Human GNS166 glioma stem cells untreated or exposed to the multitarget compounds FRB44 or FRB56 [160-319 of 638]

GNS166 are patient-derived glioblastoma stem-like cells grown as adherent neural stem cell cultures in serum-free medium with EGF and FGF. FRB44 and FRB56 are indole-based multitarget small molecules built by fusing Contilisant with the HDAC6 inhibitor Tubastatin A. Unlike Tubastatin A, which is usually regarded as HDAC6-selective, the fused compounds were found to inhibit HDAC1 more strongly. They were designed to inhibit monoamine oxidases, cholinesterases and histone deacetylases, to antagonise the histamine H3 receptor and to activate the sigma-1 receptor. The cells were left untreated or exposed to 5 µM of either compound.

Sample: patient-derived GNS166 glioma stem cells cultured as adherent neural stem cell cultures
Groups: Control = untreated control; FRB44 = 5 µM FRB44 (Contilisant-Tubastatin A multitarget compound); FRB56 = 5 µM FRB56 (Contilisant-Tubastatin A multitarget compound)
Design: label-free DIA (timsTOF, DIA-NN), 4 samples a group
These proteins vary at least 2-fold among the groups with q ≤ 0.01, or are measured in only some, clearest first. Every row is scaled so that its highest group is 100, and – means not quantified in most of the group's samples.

gene	protein name	Control	FRB44	FRB56
HPSE	Heparanase	39	92	100
SERPINH1	Serpin H1	100	43	42
MAOA	Amine oxidase [flavin-containing] A	42	100	100
SH3BGRL2	SH3 domain-binding glutamic acid-rich-like protein 2	32	100	94
POLR2H	DNA-directed RNA polymerases I, II, and III subunit RPABC3	27	77	100
MICA	MHC class I polypeptide-related sequence A	37	100	83
EXTL2	Exostosin-like 2	42	89	100
VAT1L	Synaptic vesicle membrane protein VAT-1 homolog-like	32	100	91
NSD2	Histone-lysine N-methyltransferase NSD2	100	47	40
NOS1AP	Carboxyl-terminal PDZ ligand of neuronal nitric oxide synthase protein	33	92	100
PCDHGC3	Protocadherin gamma-C3	100	37	29
GMEB1	Glucocorticoid modulatory element-binding protein 1	100	19	38
ITPR1	Inositol 1,4,5-trisphosphate-gated calcium channel ITPR1	36	100	82
GLT8D1	Glycosyltransferase 8 domain-containing protein 1	100	29	32
DIAPH3	Protein diaphanous homolog 3	100	37	41
AGFG2	Arf-GAP domain and FG repeat-containing protein 2	40	89	100
SPAG9	C-Jun-amino-terminal kinase-interacting protein 4	43	84	100
ARID1A	AT-rich interactive domain-containing protein 1A	100	41	38
OASL	2'-5'-oligoadenylate synthase-like protein	36	83	100
ITGA3	Integrin alpha-3	100	53	41
PABIR2	PABIR family member 2	30	64	100
GAS6	Growth arrest-specific protein 6	100	41	34
ZBED1	E3 SUMO-protein ligase ZBED1	100	37	29
GALNT7	N-acetylgalactosaminyltransferase 7	100	46	43
SLC7A5	Large neutral amino acids transporter small subunit 1	26	100	95
FANCI	Fanconi anemia group I protein	100	46	44
BUB1	Mitotic checkpoint serine/threonine-protein kinase BUB1	100	25	–
FAM83D	Protein FAM83D	100	41	40
ADNP	Activity-dependent neuroprotector homeobox protein	100	44	36
MKI67	Proliferation marker protein Ki-67	100	41	39
GABARAPL2	Gamma-aminobutyric acid receptor-associated protein-like 2	41	92	100
RAVER1	Ribonucleoprotein PTB-binding 1	100	30	32
GPRC5A	Retinoic acid-induced protein 3	38	100	76
DPCD	Protein DPCD	23	67	100
SLC38A2	Sodium-coupled neutral amino acid symporter 2	36	100	69
CKMT1A	Creatine kinase U-type, mitochondrial	22	95	100
POMT1	Protein O-mannosyl-transferase 1	100	37	34
FBN1	Fibrillin-1	100	40	29
KIF18B	Kinesin-like protein KIF18B	100	56	32
EFHD1	EF-hand domain-containing protein D1	36	100	97
PLEKHG1	Pleckstrin homology domain-containing family G member 1	100	41	32
MAPRE2	Microtubule-associated protein RP/EB family member 2	44	92	100
TMEM102	Transmembrane protein 102	39	98	100
SND1	Staphylococcal nuclease domain-containing protein 1	42	100	95
TOP2A	DNA topoisomerase 2-alpha	100	43	37
RASA4	Ras GTPase-activating protein 4	100	39	40
SMARCC1	SWI/SNF complex subunit SMARCC1	100	45	44
PCNT	Pericentrin	100	42	41
RAP1A	Ras-related protein Rap-1A	40	100	97
CERS2	Ceramide synthase 2	100	45	38
NME7	Nucleoside diphosphate kinase homolog 7	44	91	100
REPIN1	DNA-binding protein REPIN1	100	36	34
GOSR1	Golgi SNAP receptor complex member 1	100	35	38
RBM3	RNA-binding protein 3	100	29	34
CTH	Cystathionine gamma-lyase	42	100	99
FBXO3	F-box only protein 3	44	87	100
CLN5	Bis(monoacylglycero)phosphate synthase CLN5	44	100	86
TFEB	Transcription factor EB	100	20	34
SYDE1	Rho GTPase-activating protein SYDE1	100	28	–
PREPL	Prolyl endopeptidase-like	37	86	100
GPRASP2	G-protein coupled receptor-associated sorting protein 2	100	45	39
CENPF	Centromere protein F	100	40	36
SATB2	DNA-binding protein SATB2	100	45	35
CD44	CD44 antigen	100	65	41
NFKB1	Nuclear factor NF-kappa-B p105 subunit	100	43	41
IGFBP7	Insulin-like growth factor-binding protein 7	100	50	44
NCAPD2	Condensin complex subunit 1	100	44	40
KIF23	Kinesin-like protein KIF23	100	42	39
HMOX1	Heme oxygenase 1	40	89	100
CHML	Rab proteins geranylgeranyltransferase component A 2	45	100	92
SMARCA4	SWI/SNF-related matrix-associated actin-dependent regulator of chromatin subfamily A member 4	100	45	44
HTATSF1	17S U2 SnRNP complex component HTATSF1	26	94	100
PBXIP1	Pre-B-cell leukemia transcription factor-interacting protein 1	42	99	100
ENTPD2	Ectonucleoside triphosphate diphosphohydrolase 2	36	100	95
SKA3	Spindle and kinetochore-associated protein 3	100	26	52
BRD1	Bromodomain-containing protein 1	100	32	37
CIT	Citron Rho-interacting kinase	100	48	46
WDR76	WD repeat-containing protein 76	100	51	38
NRP2	Neuropilin-2	100	62	41
AMMECR1	Nuclear protein AMMECR1	100	41	36
PBRM1	Protein polybromo-1	100	47	44
ADAM9	Disintegrin and metalloproteinase domain-containing protein 9	100	60	42
STX7	Syntaxin-7	44	92	100
NTRK2	BDNF/NT-3 growth factors receptor	100	48	36
FAM120B	Constitutive coactivator of peroxisome proliferator-activated receptor gamma	40	82	100
TAPBP	Tapasin	100	47	34
ADI1	Acireductone dioxygenase	100	40	48
LPCAT3	Lysophospholipid acyltransferase 5	44	90	100
GPM6A	Neuronal membrane glycoprotein M6-a	100	54	42
GNG4	Guanine nucleotide-binding protein G(I)/G(S)/G(O) subunit gamma-4	29	100	85
ASNS	Asparagine synthetase [glutamine-hydrolyzing]	46	84	100
FANCD2	Fanconi anemia group D2 protein	100	40	46
SYTL2	Synaptotagmin-like protein 2	39	100	100
M6PR	Cation-dependent mannose-6-phosphate receptor	39	92	100
CD70	CD70 antigen	100	39	33
DNMT3A	DNA (cytosine-5)-methyltransferase 3A	100	47	37
SHCBP1	SHC SH2 domain-binding protein 1	100	44	41
CDCA2	Cell division cycle-associated protein 2	100	45	34
KIF15	Kinesin-like protein KIF15	100	44	49
PDLIM3	PDZ and LIM domain protein 3	35	100	100
KCNMA1	Calcium-activated potassium channel subunit alpha-1	100	46	39
TTK	Dual specificity protein kinase TTK	100	45	42
ANK1	Ankyrin-1	100	43	40
MAP2K3	Dual specificity mitogen-activated protein kinase kinase 3	43	73	100
RRAS	Ras-related protein R-Ras	44	100	100
CYP27A1	Sterol 26-hydroxylase, mitochondrial	100	52	37
FBXO2	F-box only protein 2	23	91	100
MTRES1	Mitochondrial transcription rescue factor 1	37	71	100
SEPTIN10	Septin-10	45	98	100
GATAD2B	Transcriptional repressor p66-beta	100	34	33
SDC1	Syndecan-1	100	50	32
LIN54	Protein lin-54 homolog	100	33	26
CENPN	Centromere protein N	100	30	33
DENND2B	DENN domain-containing protein 2B	100	45	39
RANBP6	Ran-binding protein 6	46	82	100
MTA1	Metastasis-associated protein MTA1	100	51	43
APMAP	Adipocyte plasma membrane-associated protein	33	98	100
MEPCE	7SK snRNA methylphosphate capping enzyme	100	47	44
JADE2	E3 ubiquitin-protein ligase Jade-2	100	29	–
KMT2D	Histone-lysine N-methyltransferase 2D	100	38	40
LPCAT2	Lysophosphatidylcholine acyltransferase 2	42	100	82
CNTN1	Contactin-1	46	100	86
CHEK1	Serine/threonine-protein kinase Chk1	100	51	45
SMARCD1	SWI/SNF-related matrix-associated actin-dependent regulator of chromatin subfamily D member 1	100	49	47
TONSL	Tonsoku-like protein	100	44	73
EP400	E1A-binding protein p400	100	40	41
SLC12A2	Solute carrier family 12 member 2	44	100	93
TK1	Thymidine kinase, cytosolic	100	43	38
MAP9	Microtubule-associated protein 9	35	79	100
LRP1	Prolow-density lipoprotein receptor-related protein 1	39	100	87
EHMT1	Histone-lysine N-methyltransferase EHMT1	100	45	47
POGLUT2	Protein O-glucosyltransferase 2	47	100	88
UBTF	Nucleolar transcription factor 1	100	55	46
CCN2	CCN family member 2	44	100	94
FAM241A	Uncharacterized protein FAM241A	37	100	100
KIDINS220	Kinase D-interacting substrate of 220 kDa	49	86	100
RAB5A	Ras-related protein Rab-5A	36	92	100
BRD7	Bromodomain-containing protein 7	100	36	42
KDM3B	Lysine-specific demethylase 3B	100	44	47
ATP6V1C1	V-type proton ATPase subunit C 1	44	87	100
TMEM41B	Transmembrane protein 41B	41	98	100
KAT7	Histone acetyltransferase KAT7	100	43	45
TREX1	Three-prime repair exonuclease 1	100	40	26
CXADR	Coxsackievirus and adenovirus receptor	46	100	98
L3MBTL3	Lethal(3)malignant brain tumor-like protein 3	42	100	89
TOE1	Target of EGR1 protein 1	100	44	48
ASS1	Argininosuccinate synthase	47	100	89
OBSL1	Obscurin-like protein 1	100	50	40
TGOLN2	Trans-Golgi network integral membrane protein 2	27	86	100
DDX59	Probable ATP-dependent RNA helicase DDX59	100	38	40
TRMT10C	tRNA methyltransferase 10 homolog C	44	100	92
CUL4A	Cullin-4A	100	50	44
ARL6	ADP-ribosylation factor-like protein 6	37	72	100
ARFIP1	Arfaptin-1	46	85	100
CTDSPL	CTD small phosphatase-like protein	100	53	41
ZCCHC17	Zinc finger CCHC domain-containing protein 17	27	80	100
MAZ	Myc-associated zinc finger protein	100	38	28
POMP	Proteasome maturation protein	38	100	85
TSPYL5	Testis-specific Y-encoded-like protein 5	43	86	100
RTN1	Reticulon-1	44	100	78